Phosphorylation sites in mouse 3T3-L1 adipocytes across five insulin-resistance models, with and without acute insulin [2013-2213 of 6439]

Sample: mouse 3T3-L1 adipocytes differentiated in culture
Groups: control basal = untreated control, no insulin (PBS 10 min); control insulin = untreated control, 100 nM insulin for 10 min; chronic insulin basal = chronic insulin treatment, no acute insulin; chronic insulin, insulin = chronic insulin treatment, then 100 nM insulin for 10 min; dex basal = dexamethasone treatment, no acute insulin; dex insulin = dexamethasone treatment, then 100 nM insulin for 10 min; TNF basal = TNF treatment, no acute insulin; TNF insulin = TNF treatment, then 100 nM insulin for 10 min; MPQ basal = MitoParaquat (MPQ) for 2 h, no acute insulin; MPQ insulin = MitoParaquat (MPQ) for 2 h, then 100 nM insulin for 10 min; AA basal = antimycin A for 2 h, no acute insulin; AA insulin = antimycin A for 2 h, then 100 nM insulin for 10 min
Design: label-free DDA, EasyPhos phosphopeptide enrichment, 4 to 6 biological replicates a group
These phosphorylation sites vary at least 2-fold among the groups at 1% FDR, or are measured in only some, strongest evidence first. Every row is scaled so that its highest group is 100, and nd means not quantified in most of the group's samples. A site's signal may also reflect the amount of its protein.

symbol	site	accession	protein	control basal	control insulin	chronic insulin basal	chronic insulin, insulin	dex basal	dex insulin	TNF basal	TNF insulin	MPQ basal	MPQ insulin	AA basal	AA insulin
Sptbn1	S257	Q62261	Spectrin beta chain, non-erythrocytic 1	94	79	70	66	33	31	62	67	100	96	95	93
Cobll1	S391	Q3UMF0	Cordon-bleu protein-like 1	8	37	nd	17	27	100	3	nd	38	nd	25	7
Lima1	S360	Q9ERG0	LIM domain and actin-binding protein 1	49	53	68	75	33	33	100	91	32	34	31	31
Tnk2	S772 and/or S776	O54967	Activated CDC42 kinase 1	85	82	65	52	26	32	44	56	68	68	91	100
Niban2	S699	Q8R1F1	Protein Niban 2	24	49	19	40	37	100	23	49	19	32	23	23
Zc3h12a	S454	Q5D1E7	Endoribonuclease ZC3H12A	32	100	25	72	33	69	38	90	35	88	37	64
Trip10	S299	Q8CJ53	Cdc42-interacting protein 4	30	23	37	31	100	64	45	35	40	28	38	31
Cep170	S1152	Q6A065	Centrosomal protein of 170 kDa	10	36	8	37	21	65	16	58	8	100	6	50
Amotl1	S918	Q9D4H4	Angiomotin-like protein 1	50	20	nd	67	100	68	59	30	54	23	41	25
Crebbp	S120	P45481	Histone lysine acetyltransferase CREBBP	55	46	48	47	100	79	48	41	46	40	50	46
Pex14	S232	Q9R0A0	Peroxisomal membrane protein PEX14	27	84	29	79	8	47	28	61	16	97	17	100
Ecm1	S556	Q61508	Extracellular matrix protein 1	33	36	69	76	46	46	100	90	49	48	53	45
Rreb1	S1436	Q3UH06	Ras-responsive element-binding protein 1	15	16	100	nd	9	nd	13	15	13	16	11	12
Ifih1	S289	Q8R5F7	Interferon-induced helicase C domain-containing protein 1	33	22	nd	nd	nd	nd	93	100	26	22	19	15
Son	S1979	Q9QX47	Protein SON	nd	5	nd	nd	53	100	12	nd	27	7	43	33
Pcdh18	S778	Q8VHR0	Protocadherin 18	79	46	78	65	12	8	77	34	63	80	100	43
Mcm3	T719	P25206	DNA replication licensing factor MCM3	42	33	33	28	28	28	93	100	37	33	39	32
Ahnak	S5244	E9Q616	AHNAK nucleoprotein	28	79	38	68	41	45	48	83	35	100	36	79
Pi4kb	S511	Q8BKC8	Phosphatidylinositol 4-kinase beta	100	40	68	26	65	43	63	38	96	38	67	50
Eif4ebp1	S12	Q60876	Eukaryotic translation initiation factor 4E-binding protein 1	10	nd	22	55	nd	64	22	nd	17	nd	8	100
Ccdc88a	S233 and/or S237	Q5SNZ0	Girdin	98	77	79	77	35	33	77	61	100	74	90	67
Srsf6	S310	Q3TWW8	Serine/arginine-rich splicing factor 6	59	17	nd	12	84	79	96	nd	54	23	100	59
Mcc	S856	E9PWI3	Mutated in colorectal cancers	nd	12	nd	nd	nd	nd	100	57	17	17	27	nd
Ndrg3	S331	Q9QYF9	Protein NDRG3	15	57	23	85	24	100	34	80	13	83	14	57
Fbf1	S216	A2A870	Fas-binding factor 1	31	81	nd	40	21	62	36	100	19	80	nd	60
Arhgap24	S414	Q8C4V1	Rho GTPase-activating protein 24	95	95	83	77	56	67	46	40	100	93	95	86
Rhbdf2	S83	Q80WQ6	Inactive rhomboid protein 2	49	50	51	41	56	43	98	100	44	43	31	36
Cic	S1343	Q924A2	Protein capicua homolog	15	64	56	72	14	48	34	100	19	61	21	43
Ankrd17	S1705	Q99NH0	Ankyrin repeat domain-containing protein 17	73	76	74	71	39	46	100	96	69	69	59	59
Ahnak	S5231	E9Q616	AHNAK nucleoprotein	29	24	36	27	100	76	27	24	32	25	22	22
Mfap3	S274	Q922T2	Microfibril-associated glycoprotein 3	29	25	34	11	100	74	35	39	26	30	43	25
Nadk	S64	P58058	NAD kinase	75	52	28	14	50	82	100	85	46	38	26	21
Ahnak	S5596	E9Q616	AHNAK nucleoprotein	25	20	35	35	100	37	39	41	29	19	24	20
Kidins220	T1705	E9Q9B7	Kinase D-interacting substrate of 220 kDa	25	16	5	15	100	45	30	21	13	14	41	28
Ablim1	S216	Q8K4G5	Actin-binding LIM protein 1	58	100	58	92	12	17	31	39	38	69	40	41
Plcb3	S1105	P51432	1-phosphatidylinositol 4,5-bisphosphate phosphodiesterase beta-3	85	67	68	31	94	69	71	45	100	61	65	53
Prkar2a	S96	P12367	cAMP-dependent protein kinase type II-alpha regulatory subunit	56	52	50	46	97	100	41	36	53	54	60	53
Raph1	S899	F2Z3U3	Ras association (RalGDS/AF-6) and pleckstrin homology domains 1	59	90	74	100	43	79	58	62	58	85	47	60
Map1a	S1772	Q9QYR6	Microtubule-associated protein 1A	82	86	89	100	35	21	90	83	80	92	63	63
Wnk4	S1052	Q80UE6	Serine/threonine-protein kinase WNK4	34	37	54	69	92	100	32	25	32	41	41	47
Nup35	S258	Q8R4R6	Nucleoporin NUP35	40	57	67	77	89	100	61	59	38	44	35	37
Trim33	S1134	Q99PP7	E3 ubiquitin-protein ligase TRIM33	12	93	12	32	16	89	10	50	29	100	21	57
Erc1	S17 and/or S21	Q99MI1	ELKS/Rab6-interacting/CAST family member 1	69	41	88	83	49	32	100	68	87	56	76	45
Slbp	S20 and/or S23	P97440	Histone RNA hairpin-binding protein	33	34	30	38	17	21	100	83	39	47	25	36
Map4k3	S422	Q99JP0	Mitogen-activated protein kinase kinase kinase kinase 3	89	16	52	nd	41	nd	72	nd	100	25	62	24
Insr	S1337	P15208	Insulin receptor	30	29	nd	45	55	100	12	6	35	42	46	36
Sptbn1	S817	Q62261	Spectrin beta chain, non-erythrocytic 1	85	75	95	100	26	25	47	41	97	93	97	95
Ap3d1	S760	O54774	AP-3 complex subunit delta-1	100	56	56	53	44	26	56	51	90	46	84	70
Asap3	S786	Q5U464	Arf-GAP with SH3 domain, ANK repeat and PH domain-containing protein 3	55	57	58	55	38	32	100	89	52	51	53	48
Leng1	S59	Q9DB98	Leukocyte receptor cluster member 1 homolog	nd	83	nd	nd	nd	47	19	48	22	100	22	81
Pex19	S66	Q8VCI5	Peroxisomal biogenesis factor 19	58	43	100	73	59	47	45	35	68	50	79	73
Szt2	S2135	A2A9C3	KICSTOR complex protein SZT2	nd	100	nd	22	nd	83	nd	57	nd	84	nd	60
Arhgef2	S885	Q60875	Rho guanine nucleotide exchange factor 2	68	50	44	29	46	33	100	96	60	38	40	34
Mavs	S390	Q8VCF0	Mitochondrial antiviral-signaling protein	nd	nd	nd	nd	20	24	nd	13	4	9	80	100
Raph1	T1168	F2Z3U3	Ras association (RalGDS/AF-6) and pleckstrin homology domains 1	26	100	34	62	22	nd	nd	61	24	84	23	60
Nifk	S304	Q91VE6	MKI67 FHA domain-interacting nucleolar phosphoprotein	24	43	15	nd	21	3	100	93	14	nd	nd	25
Fgfr1	S451	P16092	Fibroblast growth factor receptor 1	12	67	13	26	19	37	11	30	9	100	22	30
Edc4	S583	Q3UJB9	Enhancer of mRNA-decapping protein 4	100	72	nd	9	nd	9	18	37	98	82	61	48
Tjp2	S395	Q9Z0U1	Tight junction protein 2	57	58	88	74	38	39	100	93	48	50	47	44
Trps1	Y1080	Q925H1	Zinc finger transcription factor Trps1	nd	15	nd	70	40	6	nd	37	nd	11	nd	100
Zfr	S1054	O88532	Zinc finger RNA-binding protein	52	100	50	42	52	90	37	67	43	84	52	81
Phldb1	S976	Q6PDH0	Pleckstrin homology-like domain family B member 1	54	60	35	71	26	100	44	69	36	78	24	51
Sptbn1	S2340	Q62261	Spectrin beta chain, non-erythrocytic 1	99	84	79	87	40	35	81	74	100	90	92	84
Tomm20	S135	Q9DCC8	Mitochondrial import receptor subunit TOM20 homolog	26	15	32	12	32	100	35	34	24	20	69	67
Arhgap31	S1093	A6X8Z5	Rho GTPase-activating protein 31	nd	31	31	41	nd	14	91	100	20	31	nd	18
Plec	S1443	Q9QXS1	Plectin	46	42	26	31	22	28	77	100	34	32	27	31
Lima1	S372	Q9ERG0	LIM domain and actin-binding protein 1	29	31	nd	39	18	13	96	100	27	29	36	28
Baiap2	S326	Q8BKX1	BAR/IMD domain-containing adapter protein 2	40	70	71	85	74	100	47	61	38	67	53	59
Pkp2	S151	Q9CQ73	Plakophilin-2	46	46	100	82	84	72	36	27	31	26	32	31
Sympk	S494	Q80X82	Symplekin	nd	100	nd	nd	34	94	23	66	nd	87	nd	73
Tns1	T854	E9Q0S6	Tensin-1	35	45	40	36	88	100	22	26	30	28	25	34
Glcci1	S477	Q8K3I9	Glucocorticoid-induced transcript 1 protein	nd	88	nd	nd	nd	64	nd	100	11	nd	nd	62
Rad23b	T155	P54728	UV excision repair protein RAD23 homolog B	26	100	42	34	27	81	22	74	18	66	19	87
Setd2	S753	E9Q5F9	Histone-lysine N-methyltransferase SETD2	41	94	44	53	59	100	55	88	41	90	34	66
Lmnb2	S427	P21619	Lamin-B2	42	45	46	50	100	87	45	44	41	45	45	44
Pc	S142	Q05920	Pyruvate carboxylase, mitochondrial	100	81	nd	52	23	28	nd	nd	88	84	79	81
Irs2	S1089	P81122	Insulin receptor substrate 2	67	69	33	46	95	100	55	57	67	83	56	58
Taf9	S155	Q8VI33	Transcription initiation factor TFIID subunit 9	80	7	37	6	88	nd	100	11	66	4	39	6
Atg2b	S1571	Q80XK6	Autophagy-related protein 2 homolog B	43	100	31	39	25	72	34	65	30	80	32	79
Mcc	S469	E9PWI3	Mutated in colorectal cancers	22	38	24	nd	nd	nd	100	93	32	42	23	29
Rps6	S247	P62754	Small ribosomal subunit protein eS6	13	32	100	7	5	40	nd	11	8	26	44	11
Vps26b	T325	Q8C0E2	Vacuolar protein sorting-associated protein 26B	31	100	31	nd	nd	72	30	90	23	87	29	85
Miga2	S276	Q8BK03	Mitoguardin 2	64	50	35	25	100	87	30	27	63	42	49	50
Dock7	S2119	Q8R1A4	Dedicator of cytokinesis protein 7	nd	74	nd	nd	nd	nd	nd	99	nd	70	9	100
Map4	S785	P27546	Microtubule-associated protein 4	51	44	74	85	35	33	100	82	51	55	53	48
Cct8	S537	P42932	T-complex protein 1 subunit theta	81	70	31	30	100	97	50	54	60	61	61	65
Txnrd3	S50	Q99MD6	Thioredoxin reductase 3	65	61	75	100	20	27	54	60	55	57	42	45
Epb41l1	S782	Q9Z2H5	Band 4.1-like protein 1	91	97	71	84	39	54	59	72	82	100	54	60
Tbcc	S17	Q8VCN9	Tubulin-specific chaperone C	20	95	38	100	nd	77	27	99	nd	92	nd	48
Irs2	S977	P81122	Insulin receptor substrate 2	14	100	20	56	11	65	nd	54	17	69	7	72
Srpk1	T448	O70551	SRSF protein kinase 1	49	44	100	92	36	34	45	45	52	44	50	47
Arhgef7	S776	Q9ES28	Rho guanine nucleotide exchange factor 7	71	47	66	39	100	68	68	45	68	38	56	46
Ndel1	S215 and/or T219	Q9ERR1	Nuclear distribution protein nudE-like 1	nd	86	nd	40	nd	90	19	62	nd	100	nd	47
Herc1	S1491	E9PZP8	HECT-type E3 ubiquitin transferase	43	66	35	32	56	65	25	44	38	52	88	100
Tpm1	S174	P58771	Tropomyosin alpha-1 chain	49	40	61	66	28	26	100	94	59	57	52	52
Foxo1	S429	Q9R1E0	Forkhead box protein O1	36	49	33	100	93	57	29	17	31	25	34	38
Pdha1	S232	P35486	Pyruvate dehydrogenase E1 component subunit alpha, somatic form, mitochondrial	28	34	31	24	100	98	36	33	32	20	22	21
Strn4	T377	P58404	Striatin-4	nd	72	nd	nd	nd	71	nd	44	12	100	nd	65
Wdr33	S1221	Q8K4P0	pre-mRNA 3' end processing protein WDR33	22	nd	11	32	28	nd	9	100	14	nd	24	nd
Hltf	S674	Q6PCN7	Helicase-like transcription factor	34	35	45	52	100	91	43	39	43	38	47	36
Gapdh	T182	P16858	Glyceraldehyde-3-phosphate dehydrogenase	39	100	56	64	17	33	26	65	16	45	20	29
Srrm2	T823	Q8BTI8	Serine/arginine repetitive matrix protein 2	67	47	42	29	100	68	65	26	67	53	65	58
Sgta	T82	Q8BJU0	Small glutamine-rich tetratricopeptide repeat-containing protein alpha	47	40	53	54	100	76	37	32	50	48	56	49
Rilpl1	S7	Q9JJC6	RILP-like protein 1	nd	98	9	20	nd	65	nd	100	nd	73	nd	32
Rai14	S318	Q9EP71	Ankycorbin	50	61	49	49	32	44	99	100	47	60	43	42
Tjp1	S912	P39447	Tight junction protein 1	58	53	87	100	39	46	61	57	52	55	47	43
Jun	S63	P05627	Transcription factor Jun	32	46	57	92	44	75	24	31	33	59	79	100
Sash1	S94	P59808	SAM and SH3 domain-containing protein 1	52	79	13	17	53	85	55	100	13	82	41	67
Rap1a/Rap1b	S39	P62835	Ras-related protein Rap-1A	71	69	63	57	31	33	100	81	66	69	71	64
Igbp1	S4	Q61249	Immunoglobulin-binding protein 1	48	45	48	56	60	55	100	88	33	29	25	21
Stip1	S16	Q60864	Stress-induced-phosphoprotein 1	39	61	100	99	44	47	42	55	51	73	54	62
Hdac6	S21	Q9Z2V5	Protein deacetylase HDAC6	26	100	nd	21	nd	37	nd	66	21	86	nd	62
Ano8	S1009	Q6PB70	Anoctamin-8	100	74	77	76	17	17	65	70	85	70	67	67
Spp1	S291	P10923	Osteopontin	13	7	18	20	4	2	nd	100	15	11	20	21
Pwwp3b	S128	Q4VA55	PWWP domain-containing DNA repair factor 3B	60	53	60	60	100	88	38	36	63	60	64	60
Kank2	S174	Q8BX02	KN motif and ankyrin repeat domain-containing protein 2	83	36	100	43	41	21	24	29	85	32	89	28
Optn	S187	Q8K3K8	Optineurin	57	35	76	49	47	28	94	64	69	48	100	69
Tenm4	T188	Q3UHK6	Teneurin-4	72	87	76	100	22	7	nd	85	75	66	98	63
Golga4	S93	Q91VW5	Golgin subfamily A member 4	42	36	47	47	100	65	62	55	45	45	96	90
Ralgapa2	S465	A3KGS3	Ral GTPase-activating protein subunit alpha-2	100	58	41	38	nd	9	98	99	91	38	79	77
Ahctf1	S1092	Q8CJF7	Protein ELYS	41	100	39	17	33	91	28	55	27	65	34	55
Sipa1l2	S1406	Q80TE4	Signal-induced proliferation-associated 1-like protein 2	75	57	100	97	44	35	64	56	72	60	68	60
Pkn2	S582	Q8BWW9	Serine/threonine-protein kinase N2	48	100	35	33	51	81	37	66	39	70	42	72
Slc9a1	T784	Q61165	Sodium/hydrogen exchanger 1	19	nd	14	21	11	86	11	86	14	25	11	100
Casp12	S104	O08736	Caspase-12	nd	35	17	9	11	33	100	67	21	nd	7	29
Klc4	S565	Q9DBS5	Kinesin light chain 4	60	47	42	42	100	89	70	57	60	57	80	62
Speg	S2042	Q62407	Striated muscle-specific serine/threonine-protein kinase	100	88	68	75	34	25	37	45	83	63	42	52
Plekhg3	S1134	Q4VAC9	Pleckstrin homology domain-containing family G member 3	13	nd	nd	16	3	nd	nd	100	nd	nd	3	nd
Kank2	T178	Q8BX02	KN motif and ankyrin repeat domain-containing protein 2	83	36	100	37	36	20	27	30	85	35	90	28
Wdr33	S1211	Q8K4P0	pre-mRNA 3' end processing protein WDR33	nd	100	nd	nd	nd	51	nd	24	nd	83	6	31
Ahctf1	S1541	Q8CJF7	Protein ELYS	55	49	31	29	49	46	96	100	45	48	45	49
Psd3	S1009	Q2PFD7	PH and SEC7 domain-containing protein 3	53	56	59	66	10	34	100	79	68	48	51	61
Prrc2a	S454	Q7TSC1	Protein PRRC2A	42	43	41	19	100	64	53	37	57	39	53	52
Tbc1d1	S231	Q60949	TBC1 domain family member 1	55	52	32	37	61	53	90	100	42	29	88	91
Lmna	S390 and/or S392	P48678	Prelamin-A/C	40	44	55	50	100	85	44	40	43	43	45	43
Deptor	S267	Q570Y9	DEP domain-containing mTOR-interacting protein	nd	100	24	15	23	31	8	39	nd	nd	nd	23
Phldb1	S420	Q6PDH0	Pleckstrin homology-like domain family B member 1	59	47	33	45	92	100	74	64	56	56	42	39
Tsfm	S269	Q9CZR8	Elongation factor Ts, mitochondrial	18	22	37	65	100	100	32	28	nd	22	32	26
Pura	T186	P42669	Transcriptional activator protein Pur-alpha	65	66	28	26	79	72	100	94	53	62	60	64
Dpysl3	T514 and/or S518	Q62188	Dihydropyrimidinase-related protein 3	71	41	100	70	19	10	92	59	88	36	62	33
Rab11fip5	S530	Q8R361	Rab11 family-interacting protein 5	36	39	51	50	nd	15	100	92	35	46	34	29
Add1	T614	Q9QYC0	Alpha-adducin	46	100	45	57	24	54	55	82	47	96	37	60
Prkd3	S213 and/or S216	Q8K1Y2	Serine/threonine-protein kinase D3	25	24	27	16	100	62	32	27	24	21	44	41
Lrrfip1	S501	Q3UZ39	Leucine-rich repeat flightless-interacting protein 1	29	13	46	nd	6	10	97	100	24	18	20	30
Etv6	T31	P97360	Transcription factor ETV6	51	36	81	79	88	75	100	73	53	46	48	36
Rad23b	T159	P54728	UV excision repair protein RAD23 homolog B	21	83	35	28	22	nd	20	61	11	100	23	72
Nopchap1	S177	Q9CX66	NOP protein chaperone 1	42	25	nd	75	31	32	100	76	49	39	35	29
Itgb1bp1	S11	O35671	Integrin beta-1-binding protein 1	nd	100	nd	nd	nd	26	nd	40	nd	67	nd	37
Plin1	S126	Q8CGN5	Perilipin-1	92	nd	48	nd	89	29	53	17	100	nd	61	28
Ehbp1l1	S284	Q99MS7	EH domain-binding protein 1-like protein 1	100	91	80	78	32	32	57	62	98	92	93	93
Eppk1	S2705	Q8R0W0	Epiplakin	38	33	31	25	39	33	29	35	31	24	85	100
Akap8	S201	Q9DBR0	A-kinase anchor protein 8	nd	46	nd	nd	11	100	nd	28	nd	60	14	55
Lrrfip1	T525	Q3UZ39	Leucine-rich repeat flightless-interacting protein 1	44	34	88	100	30	24	59	49	43	44	53	47
Phf20l1	S368	Q8CCJ9	PHD finger protein 20-like protein 1	50	80	38	36	63	100	44	52	43	59	37	47
Smg9	S53	Q9DB90	Nonsense-mediated mRNA decay factor SMG9	66	58	89	100	37	40	52	58	63	48	45	42
Ccdc102a	S28	Q3TMW1	Coiled-coil domain-containing protein 102A	84	66	78	84	27	28	100	97	90	98	90	70
Sptbn1	S2357	Q62261	Spectrin beta chain, non-erythrocytic 1	73	57	27	20	100	81	88	77	66	71	66	58
Irs2	S1163	P81122	Insulin receptor substrate 2	nd	75	28	21	15	100	nd	39	7	75	nd	42
Tns1	S922	E9Q0S6	Tensin-1	nd	33	19	nd	100	93	42	nd	34	28	nd	28
Tns3	S1436	Q5SSZ5	Tensin-3	77	nd	nd	nd	nd	nd	62	100	9	nd	nd	17
Ubap2l	T883	Q80X50	Ubiquitin-associated protein 2-like	9	23	nd	nd	42	49	16	19	22	33	100	39
Nherf1	T288	P70441	Na(+)/H(+) exchange regulatory cofactor NHE-RF1	8	10	8	21	64	73	100	100	5	22	29	23
Traf2	S11	P39429	TNF receptor-associated factor 2	43	40	32	28	18	13	100	99	40	29	30	33
Srrm2	S2019 and/or T2021 and/or S2023	Q8BTI8	Serine/arginine repetitive matrix protein 2	64	47	42	28	100	73	36	26	58	58	63	60
Gatad2b	S487	Q8VHR5	Transcriptional repressor p66-beta	53	81	93	100	53	79	74	76	63	83	30	43
Slc16a1	S461	P53986	Monocarboxylate transporter 1	100	86	81	69	35	35	67	81	89	79	84	89
Uvrag	Y522	Q8K245	UV radiation resistance-associated protein	39	91	19	89	20	59	16	100	30	93	10	76
Tgoln1	S210	Q62313	Trans-Golgi network integral membrane protein 1	65	52	100	96	36	32	86	77	75	68	73	66
Cic	T2277	Q924A2	Protein capicua homolog	nd	87	nd	39	18	84	14	79	nd	100	nd	66
Rcor2	S213	Q8C796	REST corepressor 2	51	54	98	100	44	39	51	41	48	45	52	50
Nfib	S264	P97863	Nuclear factor 1 B-type	23	45	10	nd	20	61	30	42	20	40	53	100
Dst	S7336	Q91ZU6	Dystonin	72	48	70	37	59	42	100	74	89	53	65	48
Dnaja2	Y391	Q9QYJ0	DnaJ homolog subfamily A member 2	44	63	81	89	100	54	71	46	18	37	23	29
Phc3	S659	Q8CHP6	Polyhomeotic-like protein 3	46	52	59	62	93	100	51	51	41	50	33	36
Ddx17	S520	Q501J6	Probable ATP-dependent RNA helicase DDX17	nd	71	14	22	11	87	nd	74	16	100	14	82
Arhgap35	S770	Q91YM2	Rho GTPase-activating protein 35	nd	nd	nd	nd	5	nd	8	nd	nd	nd	93	100
Nup153	S335	E9Q3G8	Nuclear pore complex protein Nup153	34	86	46	51	62	100	41	64	40	77	37	57
Pom121	S355	Q8K3Z9	Nuclear envelope pore membrane protein POM 121	40	33	31	33	85	79	40	37	41	46	95	100
Trarg1	S43	Q8C838	Trafficking regulator of GLUT4 1	85	75	56	62	20	17	68	38	100	75	57	62
Srrm1	S714	Q52KI8	Serine/arginine repetitive matrix protein 1	73	55	53	35	100	79	34	20	79	62	77	98
Slc4a7	S960	Q8BTY2	Sodium bicarbonate cotransporter 3	76	41	43	28	71	61	85	70	76	55	100	80
Mia3	T771	Q8BI84	Transport and Golgi organization protein 1 homolog	36	nd	8	nd	2	nd	nd	68	32	12	nd	100
Usp54	S1122	Q8BL06	Ubiquitin carboxyl-terminal hydrolase 54	25	21	14	8	100	61	55	52	28	25	20	9
C2cd5	S295	Q7TPS5	C2 domain-containing protein 5	26	92	20	95	nd	52	nd	56	11	100	nd	63
Ranbp1	S14	P34022	Ran-specific GTPase-activating protein	nd	10	nd	nd	nd	nd	81	100	nd	nd	nd	nd
Cdh11	S788	P55288	Cadherin-11	48	37	42	36	38	25	95	100	58	53	63	60
Abca2	S1327 and/or S1331	P41234	ATP-binding cassette sub-family A member 2	90	81	54	49	36	34	42	49	88	77	90	100
Larp4b	S41	Q6A0A2	La-related protein 4B	nd	15	nd	nd	44	25	10	nd	nd	nd	100	84
Ahcyl2	S109	Q68FL4	Putative adenosylhomocysteinase 3	20	61	nd	nd	33	100	nd	39	nd	55	9	48
Eif4ebp2	S83	P70445	Eukaryotic translation initiation factor 4E-binding protein 2	26	nd	25	100	35	nd	13	nd	31	nd	22	59
Palld	T1397	Q9ET54	Palladin	13	41	27	nd	5	21	26	100	13	52	nd	39
Dop1a	S1261	Q8BL99	Protein DOP1A	18	30	nd	nd	72	100	nd	nd	nd	53	43	78
Mepce	S136	Q8K3A9	7SK snRNA methylphosphate capping enzyme	5	nd	17	100	14	nd	3	nd	4	nd	nd	nd
Phactr4	S118	Q501J7	Phosphatase and actin regulator 4	43	34	77	100	47	38	54	49	48	43	41	37
Tmcc3	S235	Q8R310	Transmembrane and coiled-coil domain protein 3	11	77	10	56	nd	80	15	41	nd	100	25	50
Dst	S7333	Q91ZU6	Dystonin	71	48	70	36	58	42	100	73	88	52	64	48
Taf3	T333	Q5HZG4	Transcription initiation factor TFIID subunit 3	42	43	25	19	100	80	52	47	47	42	38	41
Hnrnpk	S379	P61979	Heterogeneous nuclear ribonucleoprotein K	42	65	29	44	35	52	41	58	39	69	79	100
Srrm2	S1832 and/or S1834 and/or T1836	Q8BTI8	Serine/arginine repetitive matrix protein 2	61	43	44	23	100	64	33	23	56	47	60	60
Aak1	S844	Q3UHJ0	AP2-associated protein kinase 1	nd	91	nd	8	nd	100	nd	65	nd	80	25	84
Ehbp1l1	S191	Q99MS7	EH domain-binding protein 1-like protein 1	100	92	75	80	30	34	50	60	90	85	74	84